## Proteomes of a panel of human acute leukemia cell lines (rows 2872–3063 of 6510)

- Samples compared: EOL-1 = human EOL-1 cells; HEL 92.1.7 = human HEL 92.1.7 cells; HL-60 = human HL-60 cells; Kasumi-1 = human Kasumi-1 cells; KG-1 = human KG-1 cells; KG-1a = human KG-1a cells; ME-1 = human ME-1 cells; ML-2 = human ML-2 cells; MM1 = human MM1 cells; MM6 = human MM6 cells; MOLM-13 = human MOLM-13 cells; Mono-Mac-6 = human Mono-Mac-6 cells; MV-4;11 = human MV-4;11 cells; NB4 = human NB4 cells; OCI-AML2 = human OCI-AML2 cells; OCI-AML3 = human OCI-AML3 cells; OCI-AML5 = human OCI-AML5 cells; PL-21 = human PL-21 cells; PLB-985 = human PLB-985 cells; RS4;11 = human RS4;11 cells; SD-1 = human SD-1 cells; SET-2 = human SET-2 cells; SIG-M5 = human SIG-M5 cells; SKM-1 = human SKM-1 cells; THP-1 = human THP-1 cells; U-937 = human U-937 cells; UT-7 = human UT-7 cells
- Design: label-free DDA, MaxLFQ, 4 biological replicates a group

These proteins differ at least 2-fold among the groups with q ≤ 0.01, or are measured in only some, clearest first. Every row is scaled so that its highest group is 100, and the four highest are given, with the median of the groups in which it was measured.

WASHC5 [Q12768]: MOLM-13 (100), ML-2 (95), EOL-1 (91), OCI-AML3 (90), median of 27 (63); SPAG9 [O60271]: Mono-Mac-6 (100), MM6 (84), MM1 (66), RS4;11 (57), median of 27 (42); ATL2 [Q8NHH9]: HL-60 (100), U-937 (89), Mono-Mac-6 (84), PLB-985 (81), median of 27 (64); GTF2F1 [P35269]: PLB-985 (100), U-937 (93), HEL 92.1.7 (84), PL-21 (75), median of 27 (65); CCDC124 [Q96CT7]: UT-7 (100), OCI-AML5 (93), KG-1a (85), PLB-985 (83), median of 27 (63); CD2BP2 [O95400]: RS4;11 (100), THP-1 (77), SD-1 (76), U-937 (75), median of 27 (59); LIN7C [Q9NUP9]: SET-2 (100), KG-1a (94), OCI-AML3 (93), U-937 (69), median of 27 (46); DST [Q03001]: SD-1 (100), SKM-1 (20), ML-2 (14), NB4 (12), median of 27 (6); GMPPB [Q9Y5P6]: SD-1 (100), PL-21 (95), THP-1 (73), SIG-M5 (66), median of 27 (49); HDAC6 [Q9UBN7]: MM1 (100), ML-2 (93), RS4;11 (86), UT-7 (70), median of 27 (53); NUDT19 [A8MXV4]: HL-60 (100), SET-2 (88), Kasumi-1 (82), U-937 (81), median of 27 (53); SPIN1 [Q9Y657]: RS4;11 (100), Kasumi-1 (44), KG-1 (43), KG-1a (42), median of 24 (24); AP5B1 [Q2VPB7]: EOL-1 (100), Mono-Mac-6 (78), MM6 (72), ML-2 (59), median of 22 (36); CRKL [P46109]: SET-2 (100), PL-21 (87), OCI-AML3 (80), Kasumi-1 (78), median of 27 (67); PRPF38B [Q5VTL8]: HEL 92.1.7 (100), SET-2 (83), UT-7 (82), KG-1a (61), median of 27 (51); VPS33A [Q96AX1]: MM1 (100), OCI-AML3 (91), PL-21 (91), OCI-AML5 (86), median of 27 (69); CLTA [P09496]: Mono-Mac-6 (100), MM6 (84), THP-1 (71), UT-7 (65), median of 27 (52); NSUN6 [Q8TEA1]: SET-2 (100), UT-7 (83), SD-1 (70), HEL 92.1.7 (68), median of 27 (38); NANS [Q9NR45]: UT-7 (100), Mono-Mac-6 (99), PLB-985 (97), Kasumi-1 (86), median of 27 (57); PTGES2 [Q9H7Z7]: PLB-985 (100), HL-60 (95), Kasumi-1 (83), SD-1 (82), median of 27 (61); MRFAP1 [Q9Y605]: U-937 (100), PLB-985 (98), NB4 (96), THP-1 (83), median of 26 (44); NIF3L1 [Q9GZT8]: SKM-1 (100), MM1 (89), SIG-M5 (88), EOL-1 (77), median of 27 (64); ATP6V1B2 [P21281]: PL-21 (100), MM1 (96), SKM-1 (89), Mono-Mac-6 (89), median of 27 (58); PPME1 [Q9Y570]: ME-1 (100), KG-1a (92), NB4 (87), HEL 92.1.7 (85), median of 27 (48); RTCA [O00442]: THP-1 (100), UT-7 (82), HEL 92.1.7 (68), SET-2 (59), median of 27 (44); MICALL2 [Q8IY33]: UT-7 (100), HEL 92.1.7 (44), SET-2 (43), OCI-AML3 (38), median of 22 (18); GNL3 [Q9BVP2]: HL-60 (100), PLB-985 (96), Kasumi-1 (95), ME-1 (89), median of 27 (64); ARGLU1 [Q9NWB6]: KG-1a (100), SET-2 (100), PL-21 (98), MM1 (90), median of 27 (69); ZMYM3 [Q14202]: Kasumi-1 (100), KG-1 (80), HL-60 (79), UT-7 (78), median of 27 (55).
DUS3L [Q96G46]: OCI-AML5 (100), UT-7 (94), HL-60 (92), PL-21 (78), median of 26 (69); DNAJA3 [Q96EY1]: HL-60 (100), SD-1 (72), ME-1 (63), MM6 (61), median of 27 (46); OSBPL9 [Q96SU4]: HEL 92.1.7 (100), SD-1 (85), SET-2 (79), RS4;11 (79), median of 27 (55); DDX51 [Q8N8A6]: HL-60 (100), SIG-M5 (85), PLB-985 (83), KG-1 (75), median of 27 (56); TTC1 [Q99614]: SIG-M5 (100), PLB-985 (89), U-937 (87), MV-4;11 (76), median of 27 (54); FUT4 [P22083]: HL-60 (100), MM1 (74), MOLM-13 (72), ML-2 (69), median of 22 (45); PDAP1 [Q13442]: OCI-AML3 (100), PL-21 (83), NB4 (77), U-937 (75), median of 27 (57); TNPO3 [Q9Y5L0]: MM6 (100), Mono-Mac-6 (100), OCI-AML3 (98), PL-21 (88), median of 27 (66); TNPO2 [O14787]: HL-60 (100), SET-2 (94), MOLM-13 (75), MV-4;11 (74), median of 27 (50); RAB35 [Q15286]: ML-2 (100), NB4 (94), HL-60 (71), UT-7 (70), median of 27 (45); AAAS [Q9NRG9]: HL-60 (100), THP-1 (64), ML-2 (63), HEL 92.1.7 (58), median of 27 (42); TMEM126A [Q9H061]: ME-1 (100), SET-2 (84), KG-1a (82), HEL 92.1.7 (74), median of 27 (44); UBA3 [Q8TBC4]: ME-1 (100), RS4;11 (88), EOL-1 (79), MV-4;11 (75), median of 27 (61); GTF2F2 [P13984]: HEL 92.1.7 (100), U-937 (99), PLB-985 (94), MOLM-13 (78), median of 27 (63); PFAS [O15067]: SD-1 (100), SIG-M5 (99), RS4;11 (84), U-937 (82), median of 27 (59); TXNDC17 [Q9BRA2]: SD-1 (100), UT-7 (85), HEL 92.1.7 (83), MOLM-13 (81), median of 27 (53); HDHD3 [Q9BSH5]: SET-2 (100), HEL 92.1.7 (93), UT-7 (62), ML-2 (48), median of 21 (29); DPP3 [Q9NY33]: ME-1 (100), KG-1a (90), SD-1 (65), EOL-1 (65), median of 27 (48); AAMP [Q13685]: THP-1 (100), NB4 (96), SIG-M5 (94), EOL-1 (91), median of 27 (67); DCAF16 [Q9NXF7]: EOL-1 (100), HL-60 (61), PLB-985 (59), MM6 (57), median of 26 (39); ARHGEF10 [O15013]: SKM-1 (100), OCI-AML5 (65), UT-7 (37), KG-1a (30), median of 13 (22); MRPS2 [Q9Y399]: HL-60 (100), PLB-985 (63), SD-1 (58), KG-1 (54), median of 27 (44); MAN2C1 [Q9NTJ4]: ML-2 (100), SD-1 (74), ME-1 (68), SKM-1 (52), median of 25 (39); MTRR [Q9UBK8]: OCI-AML3 (100), PLB-985 (84), MM6 (79), PL-21 (75), median of 26 (41); FOXJ3 [Q9UPW0]: THP-1 (100), MV-4;11 (89), RS4;11 (83), HEL 92.1.7 (77), median of 27 (42); NCAPH2 [Q6IBW4]: THP-1 (100), RS4;11 (92), OCI-AML3 (83), U-937 (71), median of 26 (48); HCCS [P53701]: HL-60 (100), OCI-AML2 (74), SIG-M5 (74), MV-4;11 (63), median of 27 (54); RFC3 [P40938]: HL-60 (100), PLB-985 (59), ML-2 (57), KG-1 (55), median of 27 (41); CBFB [Q13951]: RS4;11 (100), NB4 (91), THP-1 (80), KG-1a (78), median of 27 (54).
MRPL37 [Q9BZE1]: HL-60 (100), PLB-985 (71), OCI-AML3 (60), SD-1 (59), median of 27 (49); MRPS14 [O60783]: HL-60 (100), KG-1 (94), OCI-AML5 (87), ME-1 (86), median of 27 (57); MRPL4 [Q9BYD3]: HL-60 (100), PLB-985 (59), MV-4;11 (56), SIG-M5 (54), median of 27 (42); LGALS12 [Q96DT0]: OCI-AML3 (100), SKM-1 (81), U-937 (77), OCI-AML5 (59), median of 14 (31); PRIM1 [P49642]: HL-60 (100), ML-2 (83), HEL 92.1.7 (72), RS4;11 (70), median of 27 (57); MRPL38 [Q96DV4]: HL-60 (100), ME-1 (58), PLB-985 (53), SD-1 (53), median of 27 (40); TBCB [Q99426]: UT-7 (100), RS4;11 (97), SET-2 (88), KG-1 (77), median of 27 (59); CHMP7 [Q8WUX9]: EOL-1 (100), ME-1 (92), MOLM-13 (92), OCI-AML2 (87), median of 27 (74); GSPT1 [P15170]: UT-7 (100), SET-2 (87), KG-1 (71), U-937 (68), median of 27 (56); SRP54 [P61011]: SD-1 (100), UT-7 (87), OCI-AML5 (78), SET-2 (76), median of 27 (63); COMMD7 [Q86VX2]: U-937 (100), EOL-1 (77), HL-60 (75), MOLM-13 (69), median of 27 (46); ARPC1B [O15143]: MM1 (100), Mono-Mac-6 (96), OCI-AML2 (93), MOLM-13 (92), median of 27 (69); PRMT1 [Q99873]: MOLM-13 (100), UT-7 (94), MV-4;11 (93), Mono-Mac-6 (81), median of 27 (69); BABAM2 [Q9NXR7]: MV-4;11 (100), MM1 (96), SIG-M5 (94), MOLM-13 (91), median of 27 (66); RPS29 [P62273]: MOLM-13 (100), OCI-AML5 (100), U-937 (93), SD-1 (93), median of 27 (67); DPM3 [Q9P2X0]: HL-60 (100), MM1 (78), Kasumi-1 (75), ML-2 (74), median of 26 (42); RBM34 [P42696]: KG-1 (100), Kasumi-1 (76), SIG-M5 (73), SKM-1 (72), median of 27 (61); PPIL2 [Q13356]: ML-2 (100), OCI-AML5 (97), KG-1a (87), SD-1 (83), median of 27 (66); UQCRFS1/UQCRFS1P1 [P47985]: HL-60 (100), MOLM-13 (91), MV-4;11 (84), OCI-AML5 (76), median of 27 (60); MTHFD1 [P11586]: KG-1a (100), KG-1 (81), SD-1 (65), Kasumi-1 (57), median of 27 (43); APEX1 [P27695]: ME-1 (100), OCI-AML5 (100), MV-4;11 (85), OCI-AML2 (85), median of 27 (56); FAM117A [Q9C073]: SET-2 (100), UT-7 (64), HEL 92.1.7 (21), KG-1a (20), median of 10 (17); RAB21 [Q9UL25]: ML-2 (100), HL-60 (76), THP-1 (75), MOLM-13 (72), median of 27 (50); POLE3 [Q9NRF9]: Mono-Mac-6 (100), KG-1a (86), PLB-985 (83), HL-60 (79), median of 27 (66); SRP14 [P37108]: KG-1a (100), HEL 92.1.7 (89), SET-2 (82), NB4 (80), median of 27 (57); LYRM7 [Q5U5X0]: ME-1 (100), RS4;11 (88), Kasumi-1 (84), SIG-M5 (84), median of 27 (51); ATP5MG [O75964]: HL-60 (100), Kasumi-1 (79), MOLM-13 (69), ME-1 (63), median of 27 (48); MANF [P55145]: ME-1 (100), SD-1 (95), MM1 (89), HL-60 (87), median of 27 (62); YRDC [Q86U90]: HEL 92.1.7 (100), SET-2 (98), RS4;11 (67), HL-60 (66), median of 26 (48).
PLCB1 [Q9NQ66]: RS4;11 (100), PL-21 (12), ME-1 (3), Mono-Mac-6 (2); VPS36 [Q86VN1]: ML-2 (100), HL-60 (85), Kasumi-1 (81), THP-1 (80), median of 27 (61); PDS5B [Q9NTI5]: ML-2 (100), PL-21 (75), ME-1 (65), HL-60 (64), median of 27 (52); NIPBL [Q6KC79]: OCI-AML3 (100), PLB-985 (66), PL-21 (65), NB4 (64), median of 27 (57); USO1 [O60763]: ME-1 (100), EOL-1 (94), MOLM-13 (92), SET-2 (87), median of 27 (69); ACSF3 [Q4G176]: KG-1 (100), MV-4;11 (93), MOLM-13 (87), HEL 92.1.7 (86), median of 27 (64); PRKACA [P17612]: Mono-Mac-6 (100), UT-7 (92), OCI-AML3 (83), SET-2 (78), median of 27 (53); ZAP70 [P43403]: KG-1a (100), RS4;11 (75), Kasumi-1 (20), OCI-AML3 (19), median of 13 (12); SORD [Q00796]: PLB-985 (100), U-937 (86), KG-1 (74), ME-1 (71), median of 27 (51); AP2A1 [O95782]: SET-2 (100), KG-1a (86), Mono-Mac-6 (79), MV-4;11 (77), median of 27 (54); COPS7A [Q9UBW8]: PL-21 (100), SD-1 (86), OCI-AML2 (75), HEL 92.1.7 (74), median of 27 (57); ATP5F1B [P06576]: HL-60 (100), Kasumi-1 (70), HEL 92.1.7 (70), ME-1 (70), median of 27 (52); TXLNA [P40222]: SD-1 (100), HEL 92.1.7 (95), U-937 (84), UT-7 (84), median of 27 (62); CCDC86 [Q9H6F5]: PLB-985 (100), NB4 (92), KG-1a (80), KG-1 (74), median of 27 (56); ARHGDIA [P52565]: Mono-Mac-6 (100), OCI-AML5 (75), KG-1a (68), OCI-AML2 (68), median of 27 (46); PSMB2 [P49721]: MM1 (100), SET-2 (92), SD-1 (81), MM6 (79), median of 27 (59); IMPDH2 [P12268]: Kasumi-1 (100), HL-60 (97), ME-1 (97), OCI-AML3 (86), median of 27 (58); PPP3R1 [P63098]: SET-2 (100), KG-1a (70), ME-1 (69), OCI-AML3 (67), median of 27 (54); GMPPA [Q96IJ6]: SD-1 (100), SKM-1 (78), THP-1 (69), PL-21 (68), median of 27 (51); RTF2 [Q9BY42]: PL-21 (100), SIG-M5 (92), NB4 (82), UT-7 (73), median of 27 (57); IAH1 [Q2TAA2]: OCI-AML3 (100), RS4;11 (92), KG-1a (89), MM1 (80), median of 25 (42); NUDT4 [Q9NZJ9]: SET-2 (100), HEL 92.1.7 (65), OCI-AML3 (40), SD-1 (40), median of 26 (27); EHMT2 [Q96KQ7]: KG-1 (100), THP-1 (88), HL-60 (85), PLB-985 (85), median of 27 (70); COX5B [P10606]: HL-60 (100), SD-1 (96), MOLM-13 (88), SIG-M5 (84), median of 27 (63); PITPNA [Q00169]: OCI-AML5 (100), SD-1 (90), OCI-AML3 (83), ML-2 (82), median of 27 (58); ST13/ST13P5 [P50502]: SET-2 (100), RS4;11 (87), KG-1 (82), NB4 (75), median of 27 (54); SCO1 [O75880]: OCI-AML3 (100), MV-4;11 (96), SD-1 (92), SET-2 (91), median of 27 (63); MTDH [Q86UE4]: KG-1a (100), MOLM-13 (91), KG-1 (80), MM1 (73), median of 27 (46); SINHCAF [Q9NP50]: RS4;11 (100), ML-2 (91), ME-1 (75), NB4 (74), median of 25 (43).
ACOX3 [O15254]: HL-60 (100), MOLM-13 (44), Mono-Mac-6 (44), MM6 (44), median of 23 (35); SLX9 [Q9NSI2]: UT-7 (100), U-937 (96), MM6 (91), SIG-M5 (88), median of 27 (57); ECHDC1 [Q9NTX5]: EOL-1 (100), MOLM-13 (87), MM6 (62), UT-7 (61), median of 27 (46); SDF2L1 [Q9HCN8]: HL-60 (100), PL-21 (95), MM1 (78), THP-1 (75), median of 27 (44); PCID2 [Q5JVF3]: MM6 (100), Mono-Mac-6 (99), PL-21 (88), ML-2 (68), median of 27 (50); FAM32A [Q9Y421]: MM6 (100), UT-7 (98), Mono-Mac-6 (88), ML-2 (79), median of 27 (53); RPUSD3 [Q6P087]: EOL-1 (100), Kasumi-1 (84), HL-60 (82), KG-1 (79), median of 27 (42); HARS1 [P12081]: SD-1 (100), SIG-M5 (92), PLB-985 (86), ME-1 (78), median of 27 (63); DDX24 [Q9GZR7]: PLB-985 (100), KG-1a (94), KG-1 (91), SD-1 (79), median of 27 (58); CCNB2 [O95067]: U-937 (100), ML-2 (65), UT-7 (56), KG-1 (53), median of 26 (40); CADM1 [Q9BY67]: MM1 (100), EOL-1 (35), SKM-1 (22), MOLM-13 (11), median of 5 (22); TRAPPC9 [Q96Q05]: SET-2 (100), ML-2 (55), EOL-1 (54), SKM-1 (51), median of 26 (32); IPO9 [Q96P70]: OCI-AML2 (100), MM6 (91), KG-1 (80), OCI-AML3 (75), median of 27 (60); SETD3 [Q86TU7]: KG-1a (100), Mono-Mac-6 (63), KG-1 (61), MM6 (57), median of 27 (40); OPA1 [O60313]: HL-60 (100), MM1 (74), ME-1 (64), HEL 92.1.7 (63), median of 27 (46); KDELR2 [P33947]: SD-1 (100), U-937 (97), MM6 (90), MM1 (86), median of 16 (43); RER1 [O15258]: UT-7 (100), MM6 (86), THP-1 (77), MM1 (76), median of 27 (58); IER3IP1 [Q9Y5U9]: Mono-Mac-6 (100), THP-1 (91), MM6 (81), PL-21 (79), median of 27 (59); VARS1 [P26640]: MOLM-13 (100), EOL-1 (90), SKM-1 (86), THP-1 (75), median of 27 (61); SNX2 [O60749]: THP-1 (100), MV-4;11 (94), RS4;11 (87), MM1 (86), median of 27 (67); NIFK [Q9BYG3]: Kasumi-1 (100), PLB-985 (91), SIG-M5 (82), U-937 (82), median of 27 (62); MDH1 [P40925]: MM1 (100), Mono-Mac-6 (77), PL-21 (77), OCI-AML2 (74), median of 27 (50); CIP29 [Q567R9]: NB4 (100), UT-7 (93), HEL 92.1.7 (81), OCI-AML2 (81), median of 27 (72); CHRAC1 [Q9NRG0]: SIG-M5 (100), OCI-AML5 (85), HEL 92.1.7 (84), RS4;11 (78), median of 27 (54); DEF6 [Q9H4E7]: KG-1 (100), THP-1 (98), OCI-AML2 (90), MOLM-13 (86), median of 27 (55); CYP2S1 [Q96SQ9]: SKM-1 (100), ME-1 (64), OCI-AML2 (47), HEL 92.1.7 (38), median of 12 (22); PRORP [O15091]: HL-60 (100), KG-1 (78), ME-1 (74), OCI-AML2 (71), median of 27 (50); NPM1 [P06748]: PLB-985 (100), KG-1a (76), KG-1 (69), SD-1 (66), median of 27 (50); DHX38 [Q92620]: OCI-AML2 (100), NB4 (100), PL-21 (98), HEL 92.1.7 (96), median of 27 (73).
NDUFB9 [Q9Y6M9]: HL-60 (100), MOLM-13 (97), SIG-M5 (78), MV-4;11 (74), median of 27 (50); NASP [P49321]: SET-2 (100), KG-1a (69), THP-1 (59), OCI-AML2 (57), median of 27 (38); ERLEC1 [Q96DZ1]: HL-60 (100), NB4 (53), ML-2 (52), Kasumi-1 (51), median of 27 (35); NAE1 [Q13564]: RS4;11 (100), ME-1 (91), U-937 (78), NB4 (77), median of 27 (61); HMGB2 [P26583]: SET-2 (100), PL-21 (92), OCI-AML2 (82), HEL 92.1.7 (76), median of 27 (51); SH3BGRL [O75368]: MM1 (100), Kasumi-1 (86), Mono-Mac-6 (80), SET-2 (79), median of 27 (54); SH3PXD2B [A1X283]: KG-1 (100), OCI-AML5 (23), Mono-Mac-6 (16), THP-1 (10), median of 13 (6); NDUFS2 [O75306]: HL-60 (100), SIG-M5 (68), MOLM-13 (67), OCI-AML3 (59), median of 27 (41); ADAM10 [O14672]: RS4;11 (100), KG-1a (66), U-937 (64), ML-2 (61), median of 27 (46); HNRNPH3 [P31942]: SET-2 (100), HEL 92.1.7 (67), NB4 (66), KG-1a (54), median of 27 (39); CUSTOS [Q96C57]: KG-1a (100), NB4 (89), PLB-985 (83), ME-1 (83), median of 27 (69); DNAJB1 [P25685]: RS4;11 (100), UT-7 (82), HEL 92.1.7 (65), ML-2 (60), median of 27 (46); POP1 [Q99575]: HEL 92.1.7 (100), SIG-M5 (93), MOLM-13 (93), KG-1 (87), median of 27 (61); STIM1 [Q13586]: KG-1a (100), ML-2 (97), Mono-Mac-6 (96), SET-2 (87), median of 27 (58); CDK1 [P06493]: Kasumi-1 (100), HL-60 (82), RS4;11 (81), SKM-1 (76), median of 27 (56); RFC4 [P35249]: HL-60 (100), NB4 (66), PLB-985 (58), PL-21 (54), median of 27 (45); CYCS [P99999]: NB4 (100), OCI-AML2 (78), MM1 (78), MV-4;11 (77), median of 27 (59); PNPO [Q9NVS9]: Mono-Mac-6 (100), Kasumi-1 (91), MM6 (85), SET-2 (84), median of 27 (56); PGAM5 [Q96HS1]: UT-7 (100), HL-60 (93), NB4 (83), HEL 92.1.7 (78), median of 27 (55); ARL2BP [Q9Y2Y0]: RS4;11 (100), U-937 (86), Kasumi-1 (83), SKM-1 (79), median of 25 (48); CXorf38 [Q8TB03]: SD-1 (100), SKM-1 (57), MM6 (52), ML-2 (49), median of 27 (41); ACTC1/ACTA1 [P68032]: SD-1 (100), THP-1 (84), OCI-AML2 (84), Mono-Mac-6 (79), median of 27 (58); HSPA13 [P48723]: SET-2 (100), HL-60 (92), UT-7 (64), SIG-M5 (62), median of 27 (46); COG5 [Q9UP83]: HL-60 (100), UT-7 (78), MOLM-13 (77), THP-1 (75), median of 27 (57); NRM [Q8IXM6]: ML-2 (100), OCI-AML2 (96), EOL-1 (78), RS4;11 (74), median of 27 (53); HGH1 [Q9BTY7]: KG-1 (100), SKM-1 (99), ME-1 (97), MOLM-13 (95), median of 27 (66); TERF2 [Q15554]: Kasumi-1 (100), HEL 92.1.7 (92), NB4 (90), ML-2 (88), median of 27 (72); MSH2 [P43246]: HL-60 (100), NB4 (95), SET-2 (81), UT-7 (81), median of 27 (70); EIF1AY [O14602]: HEL 92.1.7 (100), SD-1 (98), RS4;11 (89), SET-2 (88), median of 27 (52).
MRPS6 [P82932]: HL-60 (100), SD-1 (88), PLB-985 (78), SIG-M5 (66), median of 27 (49); EBNA1BP2 [Q99848]: PLB-985 (100), Kasumi-1 (79), KG-1 (79), HEL 92.1.7 (73), median of 27 (54); CMIP [Q8IY22]: SET-2 (100), UT-7 (38), HEL 92.1.7 (38), SIG-M5 (23), median of 18 (18); WDR74 [Q6RFH5]: RS4;11 (100), KG-1a (84), Kasumi-1 (82), KG-1 (75), median of 27 (51); TRMT112 [Q9UI30]: U-937 (100), HL-60 (68), PLB-985 (61), NB4 (53), median of 27 (40); FRY [Q5TBA9]: MM1 (100), EOL-1 (89), MOLM-13 (73), ML-2 (53), median of 25 (25); RPA3 [P35244]: U-937 (100), RS4;11 (91), OCI-AML3 (84), MV-4;11 (84), median of 27 (59); CLNS1A [P54105]: KG-1a (100), OCI-AML2 (88), SET-2 (77), PLB-985 (77), median of 27 (58); MRE11 [P49959]: ME-1 (100), ML-2 (89), KG-1a (88), EOL-1 (83), median of 27 (64); YWHAH [Q04917]: SKM-1 (100), OCI-AML2 (88), MM1 (85), MV-4;11 (80), median of 27 (65); IQGAP3 [Q86VI3]: THP-1 (100), ML-2 (50), PL-21 (39), MM1 (36), median of 20 (17); RGS18 [Q9NS28]: OCI-AML3 (100), OCI-AML2 (91), OCI-AML5 (88), MM6 (49), median of 15 (30); STAG1 [Q8WVM7]: KG-1a (100), SKM-1 (100), OCI-AML5 (85), THP-1 (77), median of 27 (50); GCFC2 [P16383]: KG-1 (100), UT-7 (81), OCI-AML5 (77), KG-1a (74), median of 26 (47); PWP1 [Q13610]: PLB-985 (100), KG-1 (93), SIG-M5 (92), Kasumi-1 (90), median of 27 (64); WDR3 [Q9UNX4]: HL-60 (100), ME-1 (77), SD-1 (74), KG-1 (68), median of 27 (52); EMP3 [P54852]: NB4 (100), MOLM-13 (92), MM1 (71), UT-7 (69), median of 18 (40); MRPS7 [Q9Y2R9]: HL-60 (100), PLB-985 (71), SD-1 (68), OCI-AML5 (58), median of 27 (48).